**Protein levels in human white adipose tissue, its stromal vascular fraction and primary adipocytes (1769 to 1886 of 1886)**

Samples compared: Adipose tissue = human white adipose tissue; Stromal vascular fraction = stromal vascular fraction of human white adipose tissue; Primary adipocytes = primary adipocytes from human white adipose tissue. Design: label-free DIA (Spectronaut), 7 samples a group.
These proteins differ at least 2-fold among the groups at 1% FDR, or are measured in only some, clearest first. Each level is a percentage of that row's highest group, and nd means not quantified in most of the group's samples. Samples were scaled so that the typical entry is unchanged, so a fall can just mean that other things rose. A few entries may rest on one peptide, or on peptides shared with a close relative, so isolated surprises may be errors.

  DLC1 [Q96QB1]  Adipose tissue = 100, Stromal vascular fraction = 52, Primary adipocytes = nd
  TPPP3 [Q9BW30]  Adipose tissue = 48, Stromal vascular fraction = 100, Primary adipocytes = nd
  VCAM1 [P19320]  Adipose tissue = 55, Stromal vascular fraction = 100, Primary adipocytes = nd
  PPBP [P02775]  Adipose tissue = 100, Stromal vascular fraction = 50, Primary adipocytes = nd
  OAS3 [Q9Y6K5]  Adipose tissue = 57, Stromal vascular fraction = 100, Primary adipocytes = nd
  RTN4RL2 [G3V1D7]  Adipose tissue = 61, Stromal vascular fraction = 100, Primary adipocytes = nd
  LTBP1 [Q14766]  Adipose tissue = 100, Stromal vascular fraction = 59, Primary adipocytes = nd
  TRA2A [Q13595]  Adipose tissue = 61, Stromal vascular fraction = 100, Primary adipocytes = nd
  FKBP10 [Q96AY3]  Adipose tissue = 37, Stromal vascular fraction = 100, Primary adipocytes = nd
  JCHAIN [P01591]  Adipose tissue = 100, Stromal vascular fraction = 60, Primary adipocytes = nd
  ELN [P15502]  Adipose tissue = 100, Stromal vascular fraction = 46, Primary adipocytes = nd
  MYL4 [P12829]  Adipose tissue = 59, Stromal vascular fraction = 100, Primary adipocytes = nd
  IGFBP5 [P24593]  Adipose tissue = 100, Stromal vascular fraction = 61, Primary adipocytes = nd
  GUCY1B1 [Q02153]  Adipose tissue = 61, Stromal vascular fraction = 100, Primary adipocytes = nd
  BCKDHB [P21953]  Adipose tissue = 100, Stromal vascular fraction = 66, Primary adipocytes = nd
  CELF1 [Q92879]  Adipose tissue = nd, Stromal vascular fraction = 64, Primary adipocytes = 100
  CD9 [P21926]  Adipose tissue = 71, Stromal vascular fraction = 100, Primary adipocytes = nd
  GRN [P28799]  Adipose tissue = 73, Stromal vascular fraction = 100, Primary adipocytes = nd
  HBQ1 [P09105]  Adipose tissue = 100, Stromal vascular fraction = 63, Primary adipocytes = nd
  VAMP3 [Q15836]  Adipose tissue = 100, Stromal vascular fraction = 72, Primary adipocytes = nd
  KLKB1 [H0YAC1]  Adipose tissue = 70, Stromal vascular fraction = 100, Primary adipocytes = nd
  HBM [Q6B0K9]  Adipose tissue = 100, Stromal vascular fraction = 67, Primary adipocytes = nd
  C1QA [P02745]  Adipose tissue = 100, Stromal vascular fraction = 77, Primary adipocytes = nd
  CMC4 [P56277]  Adipose tissue = 100, Stromal vascular fraction = 76, Primary adipocytes = nd
  MACROD1 [Q9BQ69]  Adipose tissue = 73, Stromal vascular fraction = 100, Primary adipocytes = nd
  HBA2 [G3V1N2]  Adipose tissue = 100, Stromal vascular fraction = 70, Primary adipocytes = nd
  SLC14A1 [Q13336]  Adipose tissue = 70, Stromal vascular fraction = 100, Primary adipocytes = nd
  TMEM230 [Q96A57]  Adipose tissue = 81, Stromal vascular fraction = nd, Primary adipocytes = 100
  PLIN5 [Q00G26]  Adipose tissue = 77, Stromal vascular fraction = nd, Primary adipocytes = 100
  OLFM4 [Q6UX06]  Adipose tissue = 100, Stromal vascular fraction = 76, Primary adipocytes = nd
  SLPI [P03973]  Adipose tissue = 85, Stromal vascular fraction = 100, Primary adipocytes = nd
  AIG1 [Q9NVV5]  Adipose tissue = 100, Stromal vascular fraction = 75, Primary adipocytes = nd
  CAPNS2 [Q96L46]  Adipose tissue = 79, Stromal vascular fraction = 100, Primary adipocytes = nd
  PTBP3 [O95758]  Adipose tissue = 82, Stromal vascular fraction = 100, Primary adipocytes = nd
  DGAT2 [Q96PD7]  Adipose tissue = 82, Stromal vascular fraction = nd, Primary adipocytes = 100
  ACKR1 [Q16570]  Adipose tissue = 83, Stromal vascular fraction = 100, Primary adipocytes = nd
  FBLN1 [P23142]  Adipose tissue = 100, Stromal vascular fraction = 82, Primary adipocytes = nd
  CCN5 [O76076]  Adipose tissue = 85, Stromal vascular fraction = 100, Primary adipocytes = nd
  CD55 [P08174]  Adipose tissue = 83, Stromal vascular fraction = 100, Primary adipocytes = nd
  RAB34 [Q9BZG1]  Adipose tissue = 100, Stromal vascular fraction = 87, Primary adipocytes = nd
  GNG11 [P61952]  Adipose tissue = 100, Stromal vascular fraction = 86, Primary adipocytes = nd
  CD34 [P28906]  Adipose tissue = 92, Stromal vascular fraction = 100, Primary adipocytes = nd
  G6PC3 [Q9BUM1]  Adipose tissue = 100, Stromal vascular fraction = 94, Primary adipocytes = nd
  GMPR [P36959]  Adipose tissue = 94, Stromal vascular fraction = 100, Primary adipocytes = nd
  RBX1 [P62877]  Adipose tissue = 100, Stromal vascular fraction = 93, Primary adipocytes = nd
  MFAP2 [P55001]  Adipose tissue = 100, Stromal vascular fraction = 96, Primary adipocytes = nd
  PPP1R1B [Q9UD71]  Adipose tissue = 97, Stromal vascular fraction = nd, Primary adipocytes = 100
  ATP5F1E/ATP5F1EP2 [P56381]  Adipose tissue = 98, Stromal vascular fraction = 100, Primary adipocytes = nd
  HBE1 [P02100]  Adipose tissue = 99, Stromal vascular fraction = 100, Primary adipocytes = nd
  ENTPD1 [P49961]  Adipose tissue = 99, Stromal vascular fraction = 100, Primary adipocytes = nd
  POLR3B [Q9NW08]  Adipose tissue = nd, Stromal vascular fraction = 100, Primary adipocytes = nd
  IGF2 [P01344]  Adipose tissue = nd, Stromal vascular fraction = 100, Primary adipocytes = nd
  NCF4 [Q15080]  Adipose tissue = nd, Stromal vascular fraction = 100, Primary adipocytes = nd
  CEACAM8 [P31997]  Adipose tissue = nd, Stromal vascular fraction = 100, Primary adipocytes = nd
  ENSEMBL:ENSBTAP00000037665 (taurus) similar to Pregnancy zone protein, partial)  Adipose tissue = nd, Stromal vascular fraction = 100, Primary adipocytes = nd
  TSPYL5 [Q86VY4]  Adipose tissue = nd, Stromal vascular fraction = nd, Primary adipocytes = 100
  ICAM3 [P32942]  Adipose tissue = nd, Stromal vascular fraction = 100, Primary adipocytes = nd
  COL2A1 [P02458]  Adipose tissue = nd, Stromal vascular fraction = 100, Primary adipocytes = nd
  FLVCR1 [Q9Y5Y0]  Adipose tissue = 100, Stromal vascular fraction = nd, Primary adipocytes = nd
  PRF1 [P14222]  Adipose tissue = nd, Stromal vascular fraction = 100, Primary adipocytes = nd
  SYTL4 [Q96C24]  Adipose tissue = nd, Stromal vascular fraction = 100, Primary adipocytes = nd
  VWA1 [Q6PCB0]  Adipose tissue = 100, Stromal vascular fraction = nd, Primary adipocytes = nd
  LIMS2 [Q7Z4I7]  Adipose tissue = nd, Stromal vascular fraction = 100, Primary adipocytes = nd
  ENSEMBL:ENSBTAP00000016046 (taurus) similar to fibulin-1 C isoform 1)  Adipose tissue = nd, Stromal vascular fraction = 100, Primary adipocytes = nd
  PNKP [Q96T60]  Adipose tissue = nd, Stromal vascular fraction = 100, Primary adipocytes = nd
  RNASE2 [P10153]  Adipose tissue = nd, Stromal vascular fraction = 100, Primary adipocytes = nd
  BACC1 [Q8IXM2]  Adipose tissue = nd, Stromal vascular fraction = 100, Primary adipocytes = nd
  ENSEMBL:ENSBTAP00000013050 (taurus) hypothetical protein)  Adipose tissue = nd, Stromal vascular fraction = 100, Primary adipocytes = nd
  SYNGR1 [O43759]  Adipose tissue = nd, Stromal vascular fraction = 100, Primary adipocytes = nd
  XK [P51811]  Adipose tissue = nd, Stromal vascular fraction = 100, Primary adipocytes = nd
  SELENOP [P49908]  Adipose tissue = nd, Stromal vascular fraction = 100, Primary adipocytes = nd
  AHDC1 [Q5TGY3]  Adipose tissue = nd, Stromal vascular fraction = 100, Primary adipocytes = nd
  ITGAL [P20701]  Adipose tissue = nd, Stromal vascular fraction = 100, Primary adipocytes = nd
  IGLV3-16/IGLV3-25/IGLV3-27 [A0A075B6K0]  Adipose tissue = 100, Stromal vascular fraction = nd, Primary adipocytes = nd
  ENSEMBL:ENSBTAP00000006074 (taurus) 81 kDa protein)  Adipose tissue = nd, Stromal vascular fraction = 100, Primary adipocytes = nd
  JUNB [P17275]  Adipose tissue = nd, Stromal vascular fraction = 100, Primary adipocytes = nd
  KCNAB2 [Q13303]  Adipose tissue = nd, Stromal vascular fraction = 100, Primary adipocytes = nd
  TREMBL:Q1RMK2 [Q1RMK2]  Adipose tissue = nd, Stromal vascular fraction = 100, Primary adipocytes = nd
  ENSEMBL:ENSBTAP00000023055 (taurus) 68 kDa protein)  Adipose tissue = nd, Stromal vascular fraction = 100, Primary adipocytes = nd
  GGACT [Q9BVM4]  Adipose tissue = 100, Stromal vascular fraction = nd, Primary adipocytes = nd
  LECT2 [O14960]  Adipose tissue = nd, Stromal vascular fraction = 100, Primary adipocytes = nd
  ALOX5 [P09917]  Adipose tissue = nd, Stromal vascular fraction = 100, Primary adipocytes = nd
  ENSEMBL:ENSBTAP00000032840 (taurus) similar to apolipoprotein B, partial)  Adipose tissue = nd, Stromal vascular fraction = 100, Primary adipocytes = nd
  P2RX4 [Q99571]  Adipose tissue = nd, Stromal vascular fraction = 100, Primary adipocytes = nd
  PADI2 [Q9Y2J8]  Adipose tissue = nd, Stromal vascular fraction = 100, Primary adipocytes = nd
  NCAM1 [P13591]  Adipose tissue = nd, Stromal vascular fraction = 100, Primary adipocytes = nd
  EPPK1 [P58107]  Adipose tissue = 100, Stromal vascular fraction = nd, Primary adipocytes = nd
  CHAD [O15335]  Adipose tissue = nd, Stromal vascular fraction = 100, Primary adipocytes = nd
  RSF1 [Q96T23]  Adipose tissue = 100, Stromal vascular fraction = nd, Primary adipocytes = nd
  NDC1 [Q9BTX1]  Adipose tissue = nd, Stromal vascular fraction = 100, Primary adipocytes = nd
  LPCAT2 [Q7L5N7]  Adipose tissue = nd, Stromal vascular fraction = 100, Primary adipocytes = nd
  ATP1B1 [P05026]  Adipose tissue = nd, Stromal vascular fraction = 100, Primary adipocytes = nd
  SKAP2 [O75563]  Adipose tissue = nd, Stromal vascular fraction = 100, Primary adipocytes = nd
  ADSS1 [Q8N142]  Adipose tissue = nd, Stromal vascular fraction = nd, Primary adipocytes = 100
  DDX39A [O00148]  Adipose tissue = nd, Stromal vascular fraction = 100, Primary adipocytes = nd
  CTSS [P25774]  Adipose tissue = nd, Stromal vascular fraction = 100, Primary adipocytes = nd
  LCN2 [P80188]  Adipose tissue = nd, Stromal vascular fraction = 100, Primary adipocytes = nd
  CHIT1 [Q13231]  Adipose tissue = nd, Stromal vascular fraction = 100, Primary adipocytes = nd
  RNASE3 [P12724]  Adipose tissue = nd, Stromal vascular fraction = 100, Primary adipocytes = nd
  UQCR11 [O14957]  Adipose tissue = nd, Stromal vascular fraction = nd, Primary adipocytes = 100
  POTEI [P0CG38]  Adipose tissue = nd, Stromal vascular fraction = 100, Primary adipocytes = nd
  DDX31 [Q9H8H2]  Adipose tissue = nd, Stromal vascular fraction = 100, Primary adipocytes = nd
  EMILIN2 [Q9BXX0]  Adipose tissue = 100, Stromal vascular fraction = nd, Primary adipocytes = nd
  CYP4F3 [Q08477]  Adipose tissue = nd, Stromal vascular fraction = 100, Primary adipocytes = nd
  FCGR3B [O75015]  Adipose tissue = nd, Stromal vascular fraction = 100, Primary adipocytes = nd
  COX15 [Q7KZN9]  Adipose tissue = nd, Stromal vascular fraction = nd, Primary adipocytes = 100
  CEACAM1 [P13688]  Adipose tissue = nd, Stromal vascular fraction = 100, Primary adipocytes = nd
  CTHRC1 [E7EVQ5]  Adipose tissue = nd, Stromal vascular fraction = 100, Primary adipocytes = nd
  CLGN [O14967]  Adipose tissue = nd, Stromal vascular fraction = 100, Primary adipocytes = nd
  RAC2 [P15153]  Adipose tissue = nd, Stromal vascular fraction = 100, Primary adipocytes = nd
  NCF1B/NCF1C/NCF1 [A6NI72]  Adipose tissue = nd, Stromal vascular fraction = 100, Primary adipocytes = nd
  PGLYRP1 [O75594]  Adipose tissue = nd, Stromal vascular fraction = 100, Primary adipocytes = nd
  CCN2 [P29279]  Adipose tissue = nd, Stromal vascular fraction = 100, Primary adipocytes = nd
  TM4SF1 [P30408]  Adipose tissue = nd, Stromal vascular fraction = 100, Primary adipocytes = nd
  ERMAP [Q96PL5]  Adipose tissue = nd, Stromal vascular fraction = 100, Primary adipocytes = nd
  PIGBOS1 [A0A0B4J2F0]  Adipose tissue = nd, Stromal vascular fraction = nd, Primary adipocytes = 100
  SLC40A1 [Q9NP59]  Adipose tissue = nd, Stromal vascular fraction = 100, Primary adipocytes = nd
  IGKV2D-24/IGKV2-24 [A0A075B6R9]  Adipose tissue = 100, Stromal vascular fraction = nd, Primary adipocytes = nd